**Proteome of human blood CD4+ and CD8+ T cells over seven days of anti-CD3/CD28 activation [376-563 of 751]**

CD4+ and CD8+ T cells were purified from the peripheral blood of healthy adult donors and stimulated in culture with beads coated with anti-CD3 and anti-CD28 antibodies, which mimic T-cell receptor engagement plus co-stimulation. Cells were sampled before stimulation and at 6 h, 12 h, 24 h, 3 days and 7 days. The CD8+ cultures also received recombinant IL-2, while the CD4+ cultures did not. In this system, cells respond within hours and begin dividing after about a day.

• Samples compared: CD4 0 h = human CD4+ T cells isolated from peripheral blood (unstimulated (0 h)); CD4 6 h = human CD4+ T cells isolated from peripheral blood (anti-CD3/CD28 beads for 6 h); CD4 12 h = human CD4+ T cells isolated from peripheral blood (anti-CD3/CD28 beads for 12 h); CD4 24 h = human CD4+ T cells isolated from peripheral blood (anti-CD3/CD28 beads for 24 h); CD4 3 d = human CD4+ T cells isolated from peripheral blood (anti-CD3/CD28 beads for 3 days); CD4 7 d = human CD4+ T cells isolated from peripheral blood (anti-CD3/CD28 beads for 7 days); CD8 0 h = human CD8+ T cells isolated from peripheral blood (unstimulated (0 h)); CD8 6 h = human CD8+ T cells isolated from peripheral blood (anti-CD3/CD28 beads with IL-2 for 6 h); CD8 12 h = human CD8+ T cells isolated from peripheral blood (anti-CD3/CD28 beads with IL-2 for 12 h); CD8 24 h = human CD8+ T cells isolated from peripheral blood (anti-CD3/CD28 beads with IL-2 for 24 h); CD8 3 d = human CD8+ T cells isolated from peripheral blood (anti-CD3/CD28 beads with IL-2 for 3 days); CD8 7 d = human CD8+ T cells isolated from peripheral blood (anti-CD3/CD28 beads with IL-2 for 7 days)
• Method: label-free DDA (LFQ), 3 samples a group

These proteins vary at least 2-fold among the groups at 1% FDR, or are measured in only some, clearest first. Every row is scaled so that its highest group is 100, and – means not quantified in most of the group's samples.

gene name,name,CD4 0 h,CD4 6 h,CD4 12 h,CD4 24 h,CD4 3 d,CD4 7 d,CD8 0 h,CD8 6 h,CD8 12 h,CD8 24 h,CD8 3 d,CD8 7 d
FLNB,Filamin-B,95,93,94,74,61,52,82,92,100,76,57,45
PPA1,Inorganic pyrophosphatase,35,43,61,73,75,93,38,37,47,64,87,100
STK10,Serine/threonine-protein kinase 10,92,78,62,59,41,45,100,90,91,62,52,40
H2BC4/H2BC13/H2BC14/…,Histone H2B type 1-C/E/F/G/I,100,85,82,63,47,48,95,88,91,75,51,50
GSTO1,Glutathione S-transferase omega-1,66,57,40,35,45,100,68,62,49,43,57,88
QARS1,Glutamine--tRNA ligase,52,45,41,53,80,100,57,47,34,48,86,88
CAT,Catalase,90,88,69,64,52,51,100,94,85,84,46,50
TSN,Translin,99,100,73,68,40,50,90,93,73,72,53,52
NCK1,SH2/SH3 adapter protein NCK1,94,69,60,48,52,45,100,74,72,74,37,53
SUN2,SUN domain-containing protein 2,100,81,74,40,27,44,93,89,64,33,22,45
CCT6A,T-complex protein 1 subunit zeta,47,52,63,72,88,90,53,55,60,71,100,96
FKBP5,Peptidyl-prolyl cis-trans isomerase FKBP5,54,64,55,48,70,100,58,56,51,44,52,68
HLA-E,"HLA class I histocompatibility antigen, alpha chain E",45,99,100,77,51,58,38,73,97,73,54,85
ACTN1,Alpha-actinin-1,60,77,63,52,42,41,100,100,87,76,62,62
PPP1R12A,Protein phosphatase 1 regulatory subunit 12A,100,91,77,82,53,41,79,88,78,75,51,37
RPL18,Large ribosomal subunit protein eL18,42,49,58,70,100,75,47,52,65,72,76,72
CD5,T-cell surface glycoprotein CD5,100,98,77,77,87,86,51,58,40,38,43,63
ACTR3,Actin-related protein 3,87,81,72,58,40,61,100,85,64,57,44,45
DDX3X,ATP-dependent RNA helicase DDX3X,40,70,82,100,80,70,51,71,79,97,91,79
CSTB,Cystatin-B,87,100,85,73,67,40,79,84,51,51,30,31
NUP54,Nucleoporin p54,43,47,43,60,67,100,44,48,33,50,77,86
PGAM1,Phosphoglycerate mutase 1,34,32,41,41,94,100,32,29,28,36,73,79
PLIN3,Perilipin-3,100,94,79,78,77,74,57,56,47,43,44,58
CSE1L,Exportin-2,51,50,57,59,80,100,54,57,60,69,88,96
CCT3,T-complex protein 1 subunit gamma,46,49,66,69,86,100,48,52,60,76,97,99
ACAP1,"Arf-GAP with coiled-coil, ANK repeat and PH domain-containing protein 1",88,94,73,59,48,63,100,87,80,61,46,58
HAGH,"Hydroxyacylglutathione hydrolase, mitochondrial",100,89,74,70,56,25,81,72,77,52,33,47
ALDH6A1,"Methylmalonate-semialdehyde/malonate-semialdehyde dehydrogenase [acylating], mitochondrial",100,90,88,65,25,37,87,72,65,62,32,35
PIK3CD,"Phosphatidylinositol 4,5-bisphosphate 3-kinase catalytic subunit delta isoform",97,79,77,60,32,53,100,85,89,74,58,51
DCPS,m7GpppX diphosphatase,90,86,78,68,53,51,100,89,86,93,46,45
RPL35A,Large ribosomal subunit protein eL33,35,41,39,52,57,94,31,34,50,66,54,100
SEC61G,Protein transport protein Sec61 subunit gamma,44,37,38,44,54,80,53,45,46,43,50,100
BOD1L1,Biorientation of chromosomes in cell division protein 1-like 1,84,87,85,88,68,44,84,82,100,99,41,35
EBNA1BP2,Probable rRNA-processing protein EBP2,40,47,73,79,98,56,44,56,57,100,97,69
PPID,Peptidyl-prolyl cis-trans isomerase D,28,20,35,32,84,100,27,21,41,37,61,28
GLS,"Glutaminase kidney isoform, mitochondrial",46,51,72,100,85,48,40,49,73,78,78,66
PRKCB,Protein kinase C beta type,98,83,73,55,40,43,92,86,100,69,53,62
NUP205,Nuclear pore complex protein Nup205,53,46,56,58,70,91,48,51,57,66,76,100
MYBBP1A,Myb-binding protein 1A,39,48,64,70,74,65,45,58,76,89,100,96
HM13,Signal peptide peptidase,40,30,39,69,61,100,31,38,62,60,71,90
ARHGAP30,Rho GTPase-activating protein 30,100,91,76,74,63,46,90,88,59,82,43,49
PPME1,Protein phosphatase methylesterase 1,43,49,44,47,65,100,36,36,36,49,67,86
IARS1,"Isoleucine--tRNA ligase, cytoplasmic",33,34,52,57,78,98,43,39,45,69,91,100
CORO7,Coronin-7,83,85,84,70,52,53,95,100,98,69,53,48
SBF1,Myotubularin-related protein 5,87,88,73,60,46,36,62,74,100,91,41,39
ZC3H14,Zinc finger CCCH domain-containing protein 14,54,53,49,65,100,58,53,38,56,66,80,63
APOOL,MICOS complex subunit MIC27,95,100,93,81,56,41,77,84,96,83,49,38
EIF3J,Eukaryotic translation initiation factor 3 subunit J,44,45,64,89,100,67,33,40,81,67,89,76
G6PD,Glucose-6-phosphate 1-dehydrogenase,52,40,48,44,46,77,100,90,75,74,80,87
SNRPF,Small nuclear ribonucleoprotein F,53,39,49,65,87,92,42,48,65,59,75,100
YTHDF2,YTH domain-containing family protein 2,35,40,57,73,100,59,37,44,58,51,97,54
TARS1,"Threonine--tRNA ligase 1, cytoplasmic",42,47,70,78,83,90,44,51,65,86,100,94
LYPLA2,Acyl-protein thioesterase 2,82,30,37,18,14,71,100,25,21,25,55,50
FH,"Fumarate hydratase, mitochondrial",55,58,51,50,66,95,55,50,54,55,71,100
SLC25A5,ADP/ATP translocase 2,44,46,46,56,73,91,46,41,51,54,92,100
LAP3,Cytosol aminopeptidase,46,47,52,60,78,86,49,47,55,62,88,100
PPCS,Phosphopantothenate--cysteine ligase,97,100,68,64,30,57,80,83,46,62,62,47
EIF2S2,Eukaryotic translation initiation factor 2 subunit 2,39,40,50,70,100,64,32,45,57,54,83,77
CRYZ,Quinone oxidoreductase,100,68,72,62,37,41,89,82,69,54,30,32
PML,Protein PML,96,100,89,71,61,54,88,89,83,68,48,48
RPS15,Small ribosomal subunit protein uS19,53,44,51,75,92,73,32,49,41,60,100,68
CCNK,Cyclin-K,68,70,77,85,85,43,72,90,99,100,61,35
LASP1,LIM and SH3 domain protein 1,90,84,76,71,69,41,86,100,82,81,61,63
ZYX,Zyxin,95,83,74,68,69,58,95,100,94,69,48,56
LUC7L,Putative RNA-binding protein Luc7-like 1,38,38,64,83,100,61,35,42,84,82,74,55
GLYR1,Cytokine-like nuclear factor N-PAC,89,92,100,79,48,47,79,88,81,68,54,48
CYTH1,Cytohesin-1,91,100,94,62,41,28,100,83,66,47,28,39
MYADM,Myeloid-associated differentiation marker,76,77,66,45,41,70,82,100,61,52,62,77
ECI1,"Enoyl-CoA delta isomerase 1, mitochondrial",79,100,82,63,78,84,58,49,33,29,28,61
SCAMP3,Secretory carrier-associated membrane protein 3,46,42,74,77,97,78,39,40,70,76,100,85
IST1,IST1 homolog,79,66,66,60,34,60,72,78,100,76,43,60
ARF4,ADP-ribosylation factor 4,44,55,61,88,62,100,45,54,63,78,82,86
MAP7D1,MAP7 domain-containing protein 1,100,80,73,90,95,45,75,83,86,78,60,33
EIF2S1,Eukaryotic translation initiation factor 2 subunit 1,47,58,56,79,100,63,43,46,63,67,95,81
ABCE1,ATP-binding cassette sub-family E member 1,60,58,56,74,94,94,48,54,57,82,93,100
NDUFB3,NADH dehydrogenase [ubiquinone] 1 beta subcomplex subunit 3,100,85,74,83,52,41,79,93,98,77,43,49
STRAP,Serine-threonine kinase receptor-associated protein,44,47,55,76,84,97,50,46,53,77,100,82
PRDX6,Peroxiredoxin-6,76,76,66,63,45,54,100,93,77,69,56,72
NDUFV1,"NADH dehydrogenase [ubiquinone] flavoprotein 1, mitochondrial",72,66,71,59,44,56,100,78,86,80,47,60
RPS12,Small ribosomal subunit protein eS12,51,57,57,77,74,76,44,42,100,65,97,72
CHCHD2/CHCHD2P9,Coiled-coil-helix-coiled-coil-helix domain-containing protein 2,37,45,55,80,100,67,32,37,42,57,58,55
EMG1,Ribosomal RNA small subunit methyltransferase NEP1,47,52,61,100,76,58,43,63,76,87,96,59
CAPZB,F-actin-capping protein subunit beta,100,89,73,69,48,66,86,88,69,62,48,57
BIN1,Myc box-dependent-interacting protein 1,100,100,81,68,61,47,86,91,85,68,56,45
RRP1B,Ribosomal RNA processing protein 1 homolog B,37,28,40,51,100,49,28,29,56,56,83,55
SIPA1,Signal-induced proliferation-associated protein 1,91,65,68,34,28,30,94,100,81,37,30,36
GYS1,"Glycogen [starch] synthase, muscle",62,74,57,49,73,100,54,75,39,44,58,86
NCOA5,Nuclear receptor coactivator 5,90,77,73,64,87,54,88,90,100,91,70,33
ECHS1,"Enoyl-CoA hydratase, mitochondrial",80,95,79,59,45,56,99,100,98,64,47,56
SUCLA2,"Succinate--CoA ligase [ADP-forming] subunit beta, mitochondrial",64,69,60,52,41,34,58,67,100,62,45,47
RFTN1,Raftlin,52,42,48,53,83,63,46,42,54,60,91,100
MRPS18B,Small ribosomal subunit protein mS40,40,37,43,60,100,37,34,39,54,68,83,65
EIF2B4,Translation initiation factor eIF2B subunit delta,100,42,31,23,44,57,59,39,33,35,54,53
RPL28,Large ribosomal subunit protein eL28,57,49,56,65,78,100,46,54,67,60,91,88
RARS1,"Arginine--tRNA ligase, cytoplasmic",43,56,59,67,86,88,48,53,63,79,99,100
RRP9,U3 small nucleolar RNA-interacting protein 2,38,43,63,100,75,62,31,38,58,85,75,63
OSTF1,Osteoclast-stimulating factor 1,56,63,63,40,49,100,84,59,51,42,43,55
ACYP1,Acylphosphatase-1,61,52,54,47,83,100,42,42,46,46,70,93
HYOU1,Hypoxia up-regulated protein 1,44,55,78,100,95,78,41,56,81,84,93,76
EIF5B,Eukaryotic translation initiation factor 5B,34,44,70,78,100,83,32,43,59,78,93,76
IPO11,Importin-11,49,37,66,91,83,26,38,55,100,65,41,22
CCS,Copper chaperone for superoxide dismutase,87,100,70,55,63,41,70,77,61,62,45,41
TKFC,Triokinase/FMN cyclase,100,100,87,71,74,60,77,84,68,48,53,43
ME2,"NAD-dependent malic enzyme, mitochondrial",46,41,52,51,47,97,59,56,52,55,77,100
PIN4,Peptidyl-prolyl cis-trans isomerase NIMA-interacting 4,81,100,73,56,66,37,66,88,75,66,35,44
STAM,Signal transducing adapter molecule 1,79,92,75,68,23,48,95,64,50,58,42,100
PSME3,Proteasome activator complex subunit 3,24,38,57,100,97,65,33,42,47,93,89,66
CFL1,Cofilin-1,81,84,76,68,48,58,98,100,69,58,43,50
BRI3BP,BRI3-binding protein,46,48,31,43,67,95,36,52,37,34,56,100
GSTK1,Glutathione S-transferase kappa 1,90,100,85,69,32,63,70,75,45,55,40,45
PFDN5,Prefoldin subunit 5,25,50,53,60,73,98,35,35,68,49,88,100
CD3E,T-cell surface glycoprotein CD3 epsilon chain,100,78,60,47,37,41,64,52,45,36,39,43
RPL13A/RPL13AP3,Large ribosomal subunit protein uL13,64,67,60,83,90,89,45,60,92,92,100,89
GSTM1/GSTM4,Glutathione S-transferase Mu 1,98,100,77,62,48,87,81,91,60,43,42,67
PFDN6,Prefoldin subunit 6,40,59,56,69,100,63,38,55,62,70,79,69
YWHAQ,14-3-3 protein theta,42,46,46,68,100,84,44,52,59,60,64,76
WDR1,WD repeat-containing protein 1,99,92,80,68,42,58,100,99,70,69,51,54
ALOX5AP,Arachidonate 5-lipoxygenase-activating protein,100,81,74,65,31,74,100,95,91,59,32,45
GAPDH,Glyceraldehyde-3-phosphate dehydrogenase,61,43,57,43,49,100,50,45,33,52,68,98
NOP2,28S rRNA (cytosine(4447)-C(5))-methyltransferase,51,55,71,89,100,70,50,54,72,88,96,74
HIP1R,Huntingtin-interacting protein 1-related protein,59,82,51,61,17,23,100,62,66,70,29,22
RPS5,Small ribosomal subunit protein uS7,51,57,63,78,95,73,46,60,80,74,100,81
G3BP2,Ras GTPase-activating protein-binding protein 2,43,43,68,100,83,30,35,56,86,78,91,68
UGP2,UTP--glucose-1-phosphate uridylyltransferase,94,91,83,68,56,81,99,100,81,74,52,49
PSMC6,26S proteasome regulatory subunit 10B,47,55,58,68,86,97,58,54,54,63,99,100
DDX39A,ATP-dependent RNA helicase DDX39A,52,40,59,52,62,100,51,55,57,66,89,98
CYB5B,Cytochrome b5 type B,48,47,48,49,42,90,55,46,46,36,55,100
RAC2/RAC3,Ras-related C3 botulinum toxin substrate 2,99,100,81,72,53,60,91,94,69,67,46,53
GLRX3,Glutaredoxin-3,44,50,55,78,91,100,43,49,54,69,84,83
MRTO4,mRNA turnover protein 4 homolog,58,34,68,72,76,76,32,28,45,76,100,91
NECAP2,Adaptin ear-binding coat-associated protein 2,100,98,87,79,61,48,74,65,69,64,43,51
SNAP23,Synaptosomal-associated protein 23,48,43,50,56,79,100,57,33,50,52,67,80
SNRNP70,U1 small nuclear ribonucleoprotein 70 kDa,44,51,58,66,100,78,53,50,58,59,89,63
FLOT2,Flotillin-2,91,100,69,63,44,49,65,79,57,49,44,49
ALDH16A1,Aldehyde dehydrogenase family 16 member A1,86,74,67,61,53,45,100,86,61,68,57,43
GSTP1,Glutathione S-transferase P,45,47,42,44,51,80,74,70,55,55,74,100
CAPN1,Calpain-1 catalytic subunit,86,94,74,59,47,64,100,84,65,54,40,51
CCT5,T-complex protein 1 subunit epsilon,46,46,54,52,71,95,51,48,53,57,100,100
RPS20,Small ribosomal subunit protein uS10,80,75,83,97,83,58,59,69,82,100,93,34
PGD,"6-phosphogluconate dehydrogenase, decarboxylating",49,56,57,60,60,71,80,80,84,84,77,100
TIPRL,TIP41-like protein,36,21,29,25,31,58,50,46,40,28,23,100
XPNPEP1,Xaa-Pro aminopeptidase 1,48,43,38,46,70,86,41,45,48,32,69,100
CKAP4,Cytoskeleton-associated protein 4,45,36,40,68,89,69,49,59,74,72,87,100
HMGB2,High mobility group protein B2,94,100,73,67,56,72,58,73,63,46,41,63
DNTTIP2,Deoxynucleotidyltransferase terminal-interacting protein 2,41,76,90,78,70,38,42,78,100,96,72,49
GCN1,Stalled ribosome sensor GCN1,48,54,54,64,81,90,49,52,64,73,86,100
PLCG1,"1-phosphatidylinositol 4,5-bisphosphate phosphodiesterase gamma-1",59,70,54,53,80,96,66,68,48,53,75,100
GBP1,Guanylate-binding protein 1,67,69,78,100,58,54,61,73,100,90,57,49
TXNDC5,Thioredoxin domain-containing protein 5,42,31,64,35,62,92,67,59,55,73,100,84
DOK2,Docking protein 2,100,94,93,68,42,42,73,71,44,38,44,55
BRD2,Bromodomain-containing protein 2,62,73,84,77,55,45,46,64,100,91,56,40
KCNAB2,Voltage-gated potassium channel subunit beta-2,49,64,51,37,37,100,82,74,44,43,66,89
COPZ1,Coatomer subunit zeta-1,47,52,56,55,73,100,49,46,62,56,73,87
HSPA5,Endoplasmic reticulum chaperone BiP,49,59,79,100,90,77,48,61,75,95,98,83
PSMD8,26S proteasome non-ATPase regulatory subunit 8,63,51,63,68,70,92,50,60,48,73,85,100
VCPIP1,Deubiquitinating protein VCPIP1,77,62,52,68,45,41,83,56,100,64,41,41
TEX10,Testis-expressed protein 10,100,74,53,58,49,35,78,79,62,60,46,37
SRI,Sorcin,75,62,48,61,54,100,58,54,64,72,63,91
WDR36,WD repeat-containing protein 36,46,42,72,71,70,57,49,56,67,76,100,77
ATP2B4/ATP2B1,Plasma membrane calcium-transporting ATPase 4,85,100,71,66,59,67,68,73,59,64,40,47
NIPSNAP1,Protein NipSnap homolog 1,64,82,67,43,25,53,94,100,64,59,55,67
PFDN2,Prefoldin subunit 2,44,55,67,83,100,69,40,48,52,69,88,70
UBTF,Nucleolar transcription factor 1,100,99,85,78,58,40,97,97,79,77,60,48
YWHAH,14-3-3 protein eta,67,60,47,49,80,100,54,51,71,54,75,96
PYM1,Partner of Y14 and mago,100,86,79,66,80,48,70,65,88,55,45,55
DDX27,Probable ATP-dependent RNA helicase DDX27,48,52,79,93,97,72,39,62,64,100,93,67
SACM1L,Phosphatidylinositol-3-phosphatase SAC1,56,63,58,54,44,60,69,78,75,61,62,100
SUMO2/SUMO4/SUMO3,Small ubiquitin-related modifier 2,86,74,65,71,52,42,58,68,100,65,47,39
SRRM2,Serine/arginine repetitive matrix protein 2,45,51,54,66,100,58,40,46,62,60,67,48
DBI,Acyl-CoA-binding protein,77,72,72,64,84,28,100,64,66,64,70,33
RAN,GTP-binding nuclear protein Ran,75,72,62,81,71,83,71,66,46,76,75,100
TMEM43,Transmembrane protein 43,92,99,100,78,46,54,91,79,75,74,47,45
PYGB,"Glycogen phosphorylase, brain form",67,70,65,50,24,23,100,97,60,52,35,32
RANBP1,Ran-specific GTPase-activating protein,41,49,48,56,99,85,40,37,37,56,100,90
MARCKSL1,MARCKS-related protein,84,91,85,95,100,40,44,52,70,62,59,40
GIMAP5,GTPase IMAP family member 5,92,100,66,49,49,53,83,91,58,56,54,38
U2AF1,Splicing factor U2AF 35 kDa subunit,58,45,62,44,50,91,73,57,63,58,72,100
KLC1,Kinesin light chain 1,52,59,47,81,90,100,28,42,52,51,53,64
NIFK,MKI67 FHA domain-interacting nucleolar phosphoprotein,36,40,64,71,89,69,49,55,64,69,100,71
HSPE1,"10 kDa heat shock protein, mitochondrial",55,44,53,68,97,88,54,57,61,78,100,89
IPO5,Importin-5,22,31,37,39,67,100,31,30,34,46,80,68
POLR2M,"DNA-directed RNA polymerase II subunit GRINL1A, isoforms 4/5",91,82,84,72,100,41,59,68,83,79,57,37
ANXA5,Annexin A5,100,92,92,69,57,79,80,71,64,46,49,52
PSMD14,26S proteasome non-ATPase regulatory subunit 14,34,37,51,65,63,100,44,41,37,50,77,93
ARHGEF2,Rho guanine nucleotide exchange factor 2,52,52,59,69,91,54,39,48,92,73,100,89
NIPSNAP2,Protein NipSnap homolog 2,94,100,84,76,49,60,65,65,79,73,46,64
IDH2,"Isocitrate dehydrogenase [NADP], mitochondrial",76,71,64,57,41,78,100,94,71,74,57,85
BLVRB,Flavin reductase (NADPH),57,61,68,53,78,100,59,57,42,49,61,73